Proteome of human HEK293T cells after LRRC58 knockdown, with and without cysteine

HEK293T cells were transfected with a non-targeting siRNA or an siRNA against LRRC58, then cultured for 24 hours in cysteine-free medium or in cysteine-supplemented medium. LRRC58 is a substrate receptor for CUL2- and CUL5-based ubiquitin ligases that the study links to degradation of cysteine dioxygenase CDO1 when cysteine is scarce.

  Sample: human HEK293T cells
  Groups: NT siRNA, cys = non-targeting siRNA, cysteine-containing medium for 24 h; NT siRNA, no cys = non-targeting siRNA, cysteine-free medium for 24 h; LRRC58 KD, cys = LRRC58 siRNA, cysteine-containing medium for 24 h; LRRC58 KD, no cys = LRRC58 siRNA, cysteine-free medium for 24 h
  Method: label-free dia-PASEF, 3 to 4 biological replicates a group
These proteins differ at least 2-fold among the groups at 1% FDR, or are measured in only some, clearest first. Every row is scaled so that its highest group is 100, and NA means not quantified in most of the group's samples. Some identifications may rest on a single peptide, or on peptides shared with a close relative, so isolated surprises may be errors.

  ATF4, Cyclic AMP-dependent transcription factor ATF-4 — NT siRNA, cys = 8, NT siRNA, no cys = 100, LRRC58 KD, cys = 16, LRRC58 KD, no cys = 100
  CEBPB, CCAAT/enhancer-binding protein beta — NT siRNA, cys = 22, NT siRNA, no cys = 90, LRRC58 KD, cys = 25, LRRC58 KD, no cys = 100
  MT1X, Metallothionein-1X — NT siRNA, cys = 18, NT siRNA, no cys = 98, LRRC58 KD, cys = 8, LRRC58 KD, no cys = 100
  CHCHD2, Coiled-coil-helix-coiled-coil-helix domain-containing protein 2 — NT siRNA, cys = 100, NT siRNA, no cys = 35, LRRC58 KD, cys = 94, LRRC58 KD, no cys = 31
  GLUL, Glutamine synthetase — NT siRNA, cys = 79, NT siRNA, no cys = 29, LRRC58 KD, cys = 100, LRRC58 KD, no cys = 33
  AMD1, S-adenosylmethionine decarboxylase proenzyme — NT siRNA, cys = 100, NT siRNA, no cys = 31, LRRC58 KD, cys = 65, LRRC58 KD, no cys = 26
  SDHAF2, Succinate dehydrogenase assembly factor 2, mitochondrial — NT siRNA, cys = 100, NT siRNA, no cys = 41, LRRC58 KD, cys = 95, LRRC58 KD, no cys = 33
  SESN2, Sestrin-2 — NT siRNA, cys = 32, NT siRNA, no cys = 84, LRRC58 KD, cys = 36, LRRC58 KD, no cys = 100
  MT1F, Metallothionein-1F — NT siRNA, cys = 16, NT siRNA, no cys = 100, LRRC58 KD, cys = NA, LRRC58 KD, no cys = 100
  NHSL1, NHS-like protein 1 — NT siRNA, cys = 37, NT siRNA, no cys = 100, LRRC58 KD, cys = 39, LRRC58 KD, no cys = 98
  GYG1, Glycogenin-1 — NT siRNA, cys = 53, NT siRNA, no cys = 100, LRRC58 KD, cys = 31, LRRC58 KD, no cys = 89
  ATF3, Cyclic AMP-dependent transcription factor ATF-3 — NT siRNA, cys = 49, NT siRNA, no cys = 94, LRRC58 KD, cys = 44, LRRC58 KD, no cys = 100
  RAPGEF2, Rap guanine nucleotide exchange factor 2 — NT siRNA, cys = 31, NT siRNA, no cys = NA, LRRC58 KD, cys = 21, LRRC58 KD, no cys = 100
  ASNS, Asparagine synthetase [glutamine-hydrolyzing] — NT siRNA, cys = 45, NT siRNA, no cys = 92, LRRC58 KD, cys = 33, LRRC58 KD, no cys = 100
  IFRD1, Interferon-related developmental regulator 1 — NT siRNA, cys = 25, NT siRNA, no cys = 74, LRRC58 KD, cys = 30, LRRC58 KD, no cys = 100
  SLIT2, Slit homolog 2 protein — NT siRNA, cys = 43, NT siRNA, no cys = 98, LRRC58 KD, cys = 41, LRRC58 KD, no cys = 100
  CTH, Cystathionine gamma-lyase — NT siRNA, cys = 53, NT siRNA, no cys = 89, LRRC58 KD, cys = 33, LRRC58 KD, no cys = 100
  CRELD1, Protein disulfide isomerase CRELD1 — NT siRNA, cys = 48, NT siRNA, no cys = 36, LRRC58 KD, cys = 100, LRRC58 KD, no cys = 32
  PSAT1, Phosphoserine aminotransferase — NT siRNA, cys = 51, NT siRNA, no cys = 94, LRRC58 KD, cys = 39, LRRC58 KD, no cys = 100
  EIF4EBP1, Eukaryotic translation initiation factor 4E-binding protein 1 — NT siRNA, cys = 62, NT siRNA, no cys = 100, LRRC58 KD, cys = 46, LRRC58 KD, no cys = 91
  PCK2, Phosphoenolpyruvate carboxykinase [GTP], mitochondrial — NT siRNA, cys = 38, NT siRNA, no cys = 73, LRRC58 KD, cys = 65, LRRC58 KD, no cys = 100
  MRPS18C, Small ribosomal subunit protein bS18m — NT siRNA, cys = 58, NT siRNA, no cys = 87, LRRC58 KD, cys = 44, LRRC58 KD, no cys = 100
  ANKRD10, Ankyrin repeat domain-containing protein 10 — NT siRNA, cys = 100, NT siRNA, no cys = 43, LRRC58 KD, cys = 80, LRRC58 KD, no cys = 44
  COA5, Cytochrome c oxidase assembly factor 5 — NT siRNA, cys = 60, NT siRNA, no cys = 100, LRRC58 KD, cys = 45, LRRC58 KD, no cys = 89
  MID1IP1, Mid1-interacting protein 1 — NT siRNA, cys = 43, NT siRNA, no cys = 100, LRRC58 KD, cys = 38, LRRC58 KD, no cys = 87
  SLC7A1, High affinity cationic amino acid transporter 1 — NT siRNA, cys = 37, NT siRNA, no cys = 100, LRRC58 KD, cys = 51, LRRC58 KD, no cys = 93
  SLC7A5, Large neutral amino acids transporter small subunit 1 — NT siRNA, cys = 37, NT siRNA, no cys = 100, LRRC58 KD, cys = 62, LRRC58 KD, no cys = 93
  ZBED3, Zinc finger BED domain-containing protein 3 — NT siRNA, cys = 40, NT siRNA, no cys = 90, LRRC58 KD, cys = NA, LRRC58 KD, no cys = 100
  KDM5C, Lysine-specific demethylase 5C — NT siRNA, cys = 57, NT siRNA, no cys = 37, LRRC58 KD, cys = 100, LRRC58 KD, no cys = 44
  PSPH, Phosphoserine phosphatase — NT siRNA, cys = 53, NT siRNA, no cys = 86, LRRC58 KD, cys = 46, LRRC58 KD, no cys = 100
  CBX4, E3 SUMO-protein ligase CBX4 — NT siRNA, cys = 49, NT siRNA, no cys = 83, LRRC58 KD, cys = 62, LRRC58 KD, no cys = 100
  MRPS18A, Large ribosomal subunit protein mL66 — NT siRNA, cys = 56, NT siRNA, no cys = 89, LRRC58 KD, cys = 48, LRRC58 KD, no cys = 100
  ZNF711, Zinc finger protein 711 — NT siRNA, cys = 67, NT siRNA, no cys = 100, LRRC58 KD, cys = 40, LRRC58 KD, no cys = 90
  MTHFD2, Bifunctional methylenetetrahydrofolate dehydrogenase/cyclohydrolase, mitochondrial — NT siRNA, cys = 44, NT siRNA, no cys = 78, LRRC58 KD, cys = 72, LRRC58 KD, no cys = 100
  PLD3, 5'-3' exonuclease PLD3 — NT siRNA, cys = 69, NT siRNA, no cys = 100, LRRC58 KD, cys = 48, LRRC58 KD, no cys = 91

Most variation follows cysteine rather than the siRNA. ATF4 and its targets (ASNS, PSAT1, PSPH, SESN2, CTH, SLC7A5, SLC7A1, CEBPB) rise without cysteine in both knockdown and control cells, the signature of the amino-acid starvation response. Metallothioneins MT1X and MT1F also rise under starvation, while CHCHD2, GLUL and AMD1 are higher when cysteine is present.